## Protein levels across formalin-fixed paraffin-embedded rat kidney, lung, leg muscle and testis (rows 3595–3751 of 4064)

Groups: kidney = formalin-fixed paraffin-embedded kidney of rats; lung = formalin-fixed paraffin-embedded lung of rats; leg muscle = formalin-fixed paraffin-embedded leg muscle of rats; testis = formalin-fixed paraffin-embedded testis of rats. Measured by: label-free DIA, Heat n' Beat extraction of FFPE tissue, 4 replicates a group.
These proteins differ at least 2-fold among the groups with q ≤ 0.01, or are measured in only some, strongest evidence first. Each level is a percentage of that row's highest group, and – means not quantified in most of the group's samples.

  WD repeat-containing protein 26 (Wdr26) [kidney = 44, lung = 56, leg muscle = 100, testis = 86]
  Mrps24 [kidney = 72, lung = –, leg muscle = 100, testis = 48]
  Enhancer of mRNA-decapping protein 3 (Edc3) [kidney = 42, lung = 100, leg muscle = –, testis = 60]
  NIF3-like protein 1 (Nif3l1) [kidney = 52, lung = 41, leg muscle = 100, testis = 69]
  Chronophin (Pdxp) [kidney = 50, lung = 59, leg muscle = 42, testis = 100]
  Protein OS-9 (Os9) [kidney = 42, lung = 31, leg muscle = –, testis = 100]
  Tetratricopeptide repeat protein 39B (Ttc39b) [kidney = 58, lung = 42, leg muscle = –, testis = 100]
  Leucine rich repeats and calponin homology domain containing 1 (Lrch1) [kidney = 39, lung = 100, leg muscle = –, testis = 93]
  Nuclear RNA export factor 1 (Nxf1) [kidney = 51, lung = 49, leg muscle = 100, testis = 88]
  Taperin (Tprn) [kidney = 50, lung = –, leg muscle = –, testis = 100]
  Adenosine deaminase (Ada) [kidney = 87, lung = 100, leg muscle = 47, testis = 59]
  Mothers against decapentaplegic homolog 3 (Smad3) [kidney = 83, lung = 100, leg muscle = –, testis = 50]
  C2CD2-like (C2cd2l) [kidney = 100, lung = 65, leg muscle = –, testis = 42]
  Golgi reassembly stacking protein 2 (Gorasp2) [kidney = 49, lung = 58, leg muscle = 78, testis = 100]
  N-alpha-acetyltransferase 30 (Naa30) [kidney = 40, lung = 45, leg muscle = 88, testis = 100]
  Ras-related protein Rab-8A (Rab8a) [kidney = 100, lung = 87, leg muscle = 42, testis = 61]
  von Willebrand factor A domain-containing protein 1 (Vwa1) [kidney = 100, lung = 70, leg muscle = 69, testis = 40]
  Negative elongation factor complex member A (Nelfa) [kidney = 49, lung = 68, leg muscle = –, testis = 100]
  Monofunctional C1-tetrahydrofolate synthase, mitochondrial (Mthfd1l) [kidney = 33, lung = 57, leg muscle = 52, testis = 100]
  Dynamin-like GTPase OPA1, mitochondrial (Opa1) [kidney = 100, lung = 56, leg muscle = 62, testis = 45]
  Sister chromatid cohesion protein PDS5 homolog B (Pds5b) [kidney = 64, lung = 100, leg muscle = 47, testis = 66]
  Glypican 4 (Gpc4) [kidney = 74, lung = 85, leg muscle = 43, testis = 100]
  DNA polymerase epsilon subunit 3 (Pole3) [kidney = 29, lung = –, leg muscle = –, testis = 100]
  Eukaryotic translation initiation factor 4C (Eif1ax) [kidney = 100, lung = 76, leg muscle = 72, testis = 48]
  Integrin beta (Itgb5) [kidney = 44, lung = 100, leg muscle = –, testis = 50]
  Nme4 [kidney = 100, lung = –, leg muscle = –, testis = 60]
  Arf-GAP with SH3 domain, ANK repeat and PH domain-containing protein 1 (Asap1) [kidney = 40, lung = 100, leg muscle = –, testis = 79]
  SWI/SNF related, matrix associated, actin dependent regulator of chromatin, subfamily a, member 2 (Smarca2) [kidney = 50, lung = 100, leg muscle = –, testis = 57]
  Mitochondrial tRNA-specific 2-thiouridylase 1 (Trmu) [kidney = 100, lung = 69, leg muscle = –, testis = 37]
  YTH domain-containing family protein (Ythdf1) [kidney = 44, lung = 100, leg muscle = –, testis = 91]
  HECT domain E3 ubiquitin protein ligase 4 (Hectd4) [kidney = 48, lung = 71, leg muscle = 100, testis = 89]
  Cytochrome c oxidase subunit 5A, mitochondrial (LOC100361008) [kidney = 100, lung = –, leg muscle = 68, testis = 45]
  Exocyst complex component 3 (Exoc3) [kidney = 100, lung = 61, leg muscle = –, testis = 49]
  BH3-interacting domain death agonist (Bid) [kidney = 100, lung = 76, leg muscle = –, testis = 39]
  Lysosomal acid lipase/cholesteryl ester hydrolase (Lipa) [kidney = 62, lung = 100, leg muscle = –, testis = 43]
  Tubb4a [kidney = –, lung = 36, leg muscle = 43, testis = 100]
  Cartilage associated protein (Crtap) [kidney = 100, lung = –, leg muscle = –, testis = 38]
  Leucyl-cystinyl aminopeptidase (Lnpep) [kidney = 50, lung = 73, leg muscle = 100, testis = 78]
  protein-serine/threonine phosphatase (Ctdspl) [kidney = –, lung = 100, leg muscle = –, testis = 38]
  Dual specificity protein kinase CLK3 (Clk3) [kidney = 41, lung = 100, leg muscle = 74, testis = 99]
  Transformer-2 protein homolog beta (Tra2b) [kidney = 68, lung = 65, leg muscle = 42, testis = 100]
  Transcription elongation factor A protein 1 (Tcea1) [kidney = 58, lung = 74, leg muscle = 43, testis = 100]
  Macrophage mannose receptor 1 (Mrc1) [kidney = 51, lung = 33, leg muscle = 100, testis = 45]
  DnaJ homolog subfamily C member 8 (Dnajc8) [kidney = 49, lung = 100, leg muscle = 58, testis = 70]
  Histone H2A type 4 (Q00728) [kidney = 42, lung = 84, leg muscle = 38, testis = 100]
  WD repeat domain 47 (Wdr47) [kidney = 52, lung = 45, leg muscle = –, testis = 100]
  TATA-box binding protein associated factor 15 (Taf15) [kidney = 45, lung = 66, leg muscle = –, testis = 100]
  Eukaryotic translation initiation factor 4H (Eif4h) [kidney = 89, lung = 85, leg muscle = 42, testis = 100]
  Solute carrier family 38 member 10 (Slc38a10) [kidney = 38, lung = 63, leg muscle = –, testis = 100]
  Lipase maturation factor 2 (Lmf2) [kidney = 69, lung = 100, leg muscle = 68, testis = 48]
  Prosaposin (Psap) [kidney = 46, lung = 54, leg muscle = 100, testis = 82]
  ITPR interacting domain containing 2 (Itprid2) [kidney = 100, lung = 99, leg muscle = –, testis = 49]
  RALY heterogeneous nuclear ribonucleoprotein (Raly) [kidney = 75, lung = 100, leg muscle = 49, testis = 84]
  Large ribosomal subunit protein eL33 (Rpl35al6) [kidney = 100, lung = 39, leg muscle = 98, testis = 58]
  Protein phosphatase 1 regulatory subunit 37 (Ppp1r37) [kidney = 44, lung = 100, leg muscle = –, testis = 97]
  Syntaxin-17 (Stx17) [kidney = 48, lung = 57, leg muscle = 80, testis = 100]
  Nuclear transcription factor Y subunit gamma (Nfyc) [kidney = 58, lung = 100, leg muscle = –, testis = 45]
  Ppp2r5c [kidney = 48, lung = 92, leg muscle = –, testis = 100]
  Sypl1 [kidney = 57, lung = 65, leg muscle = 100, testis = 43]
  Transmembrane 9 superfamily member 1 (Tm9sf1) [kidney = 33, lung = 100, leg muscle = –, testis = 33]
  Biogenesis of lysosome-related organelles complex 1 subunit 3 (Bloc1s3) [kidney = 100, lung = 47, leg muscle = 42, testis = 80]
  ADP-ribosylation factor like GTPase 9 (Arl9) [kidney = 100, lung = –, leg muscle = –, testis = 40]
  Spliceosome-associated protein CWC15 homolog (Cwc15) [kidney = 48, lung = 100, leg muscle = –, testis = 89]
  DNA topoisomerase (Top3b) [kidney = 41, lung = 41, leg muscle = –, testis = 100]
  Spartin (Spart) [kidney = 36, lung = 100, leg muscle = 94, testis = 67]
  CWF19-like protein 1 (Cwf19l1) [kidney = 45, lung = 55, leg muscle = 45, testis = 100]
  V-type proton ATPase 116 kDa subunit a 1 (Atp6v0a1) [kidney = 100, lung = 75, leg muscle = 60, testis = 41]
  Cytochrome P450 20A1 (Cyp20a1) [kidney = 77, lung = 100, leg muscle = –, testis = 47]
  Cilia- and flagella-associated protein 91 (Cfap91) [kidney = –, lung = 32, leg muscle = –, testis = 100]
  Acylcarnitine hydrolase (Ces2c) [kidney = 100, lung = 46, leg muscle = –, testis = –]
  Folate receptor alpha (Folr1) [kidney = 100, lung = –, leg muscle = –, testis = 26]
  Interferon-induced GTP-binding protein Mx1 (Mx1) [kidney = 49, lung = 100, leg muscle = –, testis = –]
  Abl-interactor 2 (Abi2) [kidney = 87, lung = 100, leg muscle = –, testis = 48]
  SEC24 homolog D, COPII coat complex component (Sec24d) [kidney = 100, lung = 94, leg muscle = 84, testis = 43]
  Replication factor C subunit 1 (Rfc1) [kidney = 41, lung = 100, leg muscle = –, testis = 57]
  Hematopoietic cell specific Lyn substrate 1 (Hcls1) [kidney = 35, lung = 88, leg muscle = 100, testis = –]
  DENN domain containing 1A (Dennd1a) [kidney = 43, lung = 40, leg muscle = –, testis = 100]
  Poly(A) binding protein, cytoplasmic 2 (Pabpc2) [kidney = 54, lung = 60, leg muscle = –, testis = 100]
  Tfcp2 [kidney = 100, lung = 47, leg muscle = –, testis = 78]
  Heat shock protein 90 alpha family class A member 1, pseudogene 16 (Hsp90aa1-ps16) [kidney = 48, lung = 43, leg muscle = –, testis = 100]
  Protein PRRC1 (Prrc1) [kidney = 81, lung = 100, leg muscle = 42, testis = 53]
  Coiled-coil domain 40 molecular ruler complex subunit (Ccdc40) [kidney = –, lung = 100, leg muscle = –, testis = 40]
  Alpha-(1,6)-fucosyltransferase (Fut8) [kidney = 62, lung = 100, leg muscle = –, testis = 41]
  Protein odr-4 homolog (Odr4) [kidney = 100, lung = 51, leg muscle = 61, testis = 46]
  Calcium and integrin-binding protein 1 (Cib1) [kidney = 34, lung = 87, leg muscle = –, testis = 100]
  GDP-fucose protein O-fucosyltransferase 4 (Fut11) [kidney = 85, lung = 100, leg muscle = –, testis = 39]
  IQ domain-containing protein E (Iqce) [kidney = 61, lung = 38, leg muscle = –, testis = 100]
  Actin filament-associated protein 1 (Afap1) [kidney = 59, lung = 100, leg muscle = –, testis = 40]
  SLIT-ROBO Rho GTPase-activating protein 2 (Srgap2) [kidney = 48, lung = 100, leg muscle = –, testis = 47]
  Protein FAM3C (Fam3c) [kidney = 65, lung = 100, leg muscle = –, testis = 48]
  Armadillo repeat-containing protein 1 (Armc1) [kidney = 100, lung = 42, leg muscle = 74, testis = 66]
  Attractin (Atrn) [kidney = –, lung = 100, leg muscle = –, testis = 41]
  Atlastin GTPase 3 (Atl3) [kidney = 56, lung = 100, leg muscle = 49, testis = 39]
  Tektin-5 (Tekt5) [kidney = –, lung = 28, leg muscle = –, testis = 100]
  E3 ubiquitin-protein ligase (Hectd1) [kidney = 45, lung = 60, leg muscle = 100, testis = 50]
  Protein kinase C zeta type (Prkcz) [kidney = 50, lung = 100, leg muscle = –, testis = –]
  Parkin coregulated (Pacrg) [kidney = –, lung = 41, leg muscle = –, testis = 100]
  Queuine tRNA-ribosyltransferase catalytic subunit 1 (Qtrt1) [kidney = 49, lung = 57, leg muscle = –, testis = 100]
  Chloride channel CLIC-like protein 1 (Clcc1) [kidney = 46, lung = 73, leg muscle = 57, testis = 100]
  Ferredoxin-2, mitochondrial (Fdx2) [kidney = 100, lung = –, leg muscle = 48, testis = 48]
  Rab2b [kidney = 43, lung = 43, leg muscle = 85, testis = 100]
  Glia maturation factor gamma (Gmfg) [kidney = 40, lung = 50, leg muscle = 100, testis = 74]
  General transcription factor IIIC subunit 3 (Gtf3c3) [kidney = 58, lung = 100, leg muscle = –, testis = 46]
  Zinc phosphodiesterase ELAC protein 2 (Elac2) [kidney = 97, lung = 49, leg muscle = 100, testis = 91]
  Uncharacterized protein (AABR07021573.2) [kidney = 100, lung = 76, leg muscle = 49, testis = 44]
  Flap endonuclease 1 (Fen1) [kidney = 37, lung = 100, leg muscle = 47, testis = 86]
  H/ACA ribonucleoprotein complex non-core subunit NAF1 (Naf1) [kidney = –, lung = 48, leg muscle = –, testis = 100]
  Rap associating with DIL domain (Radil) [kidney = –, lung = 40, leg muscle = –, testis = 100]
  Solute carrier family 25, member 45 (Slc25a45) [kidney = 100, lung = –, leg muscle = –, testis = 39]
  Ring finger protein 213 (Rnf213) [kidney = 47, lung = 100, leg muscle = –, testis = –]
  Zinc finger BED-type containing 5 (Zbed5) [kidney = 44, lung = 53, leg muscle = –, testis = 100]
  HEAT repeat containing 5A (Heatr5a) [kidney = 47, lung = 100, leg muscle = –, testis = 49]
  Mtfr2 [kidney = 37, lung = 53, leg muscle = 76, testis = 100]
  Thioredoxin domain-containing protein 9 (Txndc9) [kidney = 48, lung = 64, leg muscle = –, testis = 100]
  Jupiter microtubule associated homolog 2 like 1 (Jpt2l1) [kidney = 62, lung = 53, leg muscle = 49, testis = 100]
  Dihydroxyacetone phosphate acyltransferase (Gnpat) [kidney = 38, lung = 63, leg muscle = –, testis = 100]
  Cherp [kidney = 65, lung = 58, leg muscle = –, testis = 100]
  Protein SON (Son) [kidney = 46, lung = 58, leg muscle = 71, testis = 100]
  Activated RNA polymerase II transcriptional coactivator p15 (Sub1) [kidney = 48, lung = 63, leg muscle = 44, testis = 100]
  Fibroblast growth factor 1 (Fgf1) [kidney = 74, lung = 100, leg muscle = 64, testis = 42]
  Testis expressed 2 (Tex2) [kidney = 74, lung = 49, leg muscle = –, testis = 100]
  Pcyox1l [kidney = 92, lung = 100, leg muscle = –, testis = 49]
  Polybromo 1 (Pbrm1) [kidney = 44, lung = 100, leg muscle = –, testis = 56]
  Choline transporter-like protein 2 (Slc44a2) [kidney = –, lung = 100, leg muscle = 40, testis = 55]
  Mitogen-activated protein kinase kinase kinase kinase (Map4k2) [kidney = 39, lung = 100, leg muscle = –, testis = –]
  Splicing factor 3B subunit 6 (Sf3b6) [kidney = 62, lung = 60, leg muscle = –, testis = 100]
  RNA polymerase-associated protein CTR9 homolog (Ctr9) [kidney = 43, lung = 48, leg muscle = –, testis = 100]
  Histone deacetylase 1 (Hdac1) [kidney = 51, lung = 69, leg muscle = 50, testis = 100]
  Bromodomain PHD finger transcription factor (Bptf) [kidney = 49, lung = 97, leg muscle = –, testis = 100]
  Mrps14 [kidney = 100, lung = –, leg muscle = 65, testis = 48]
  Dual E2 ubiquitin-conjugating enzyme/E3 ubiquitin-protein ligase BIRC6 (Birc6) [kidney = 100, lung = 87, leg muscle = 49, testis = 96]
  Coiled-coil domain containing 97 (Ccdc97) [kidney = 48, lung = –, leg muscle = –, testis = 100]
  phosphoinositide 5-phosphatase (Synj1) [kidney = 61, lung = 60, leg muscle = –, testis = 100]
  non-specific serine/threonine protein kinase (Vrk1) [kidney = 43, lung = 61, leg muscle = –, testis = 100]
  Thymidylate synthase (Tyms) [kidney = 56, lung = 45, leg muscle = –, testis = 100]
  1-acyl-sn-glycerol-3-phosphate acyltransferase delta (Agpat4) [kidney = 53, lung = 41, leg muscle = –, testis = 100]
  TBC1 domain family member 8B (Tbc1d8b) [kidney = 100, lung = 90, leg muscle = –, testis = 45]
  Yes1 [kidney = 74, lung = 100, leg muscle = –, testis = 60]
  Spermatogenesis-defective protein 39 homolog (Vipas39) [kidney = 43, lung = 100, leg muscle = –, testis = 86]
  Glutathione hydrolase 5 proenzyme (Ggt5) [kidney = 81, lung = 47, leg muscle = 100, testis = –]
  Coilin (Coil) [kidney = 43, lung = 49, leg muscle = –, testis = 100]
  LSM14A mRNA processing body assembly factor (Lsm14a) [kidney = –, lung = 100, leg muscle = –, testis = 43]
  AC109542.1 [kidney = 48, lung = 66, leg muscle = –, testis = 100]
  Protein YIF1 (Yif1a) [kidney = 100, lung = 39, leg muscle = –, testis = 57]
  Dolichol-phosphate mannosyltransferase subunit 3 (Dpm3) [kidney = 48, lung = –, leg muscle = 100, testis = 41]
  Integrin subunit alpha V (Itgav) [kidney = 74, lung = 100, leg muscle = 39, testis = 48]
  EH domain binding protein 1 (Ehbp1) [kidney = –, lung = 49, leg muscle = –, testis = 100]
  DNA-directed RNA polymerase subunit (Polr2a) [kidney = 59, lung = 88, leg muscle = 45, testis = 100]
  Regulation of nuclear pre-mRNA domain containing 2 (Rprd2) [kidney = 49, lung = 67, leg muscle = –, testis = 100]
  Mesoderm induction early response protein 1 (Mier1) [kidney = 44, lung = 100, leg muscle = –, testis = –]
  Serine-protein kinase ATM (Atm) [kidney = 48, lung = –, leg muscle = 100, testis = 61]
  tRNA 4-demethylwyosine synthase (AdoMet-dependent) (Tyw1) [kidney = 100, lung = 45, leg muscle = –, testis = 69]
  11-beta-hydroxysteroid dehydrogenase 1 (Hsd11b1) [kidney = 64, lung = 100, leg muscle = –, testis = 70]
  SWI/SNF-related matrix-associated actin-dependent regulator of chromatin subfamily D member 2 (Smarcd2) [kidney = 45, lung = 100, leg muscle = 46, testis = 67]
  Caspase-9 (Casp9) [kidney = 50, lung = 100, leg muscle = –, testis = 62]
  ARF GTPase-activating protein GIT2 (Git2) [kidney = 51, lung = 100, leg muscle = 54, testis = 42]
  AT-rich interaction domain 1A (Arid1a) [kidney = 88, lung = 100, leg muscle = –, testis = 47]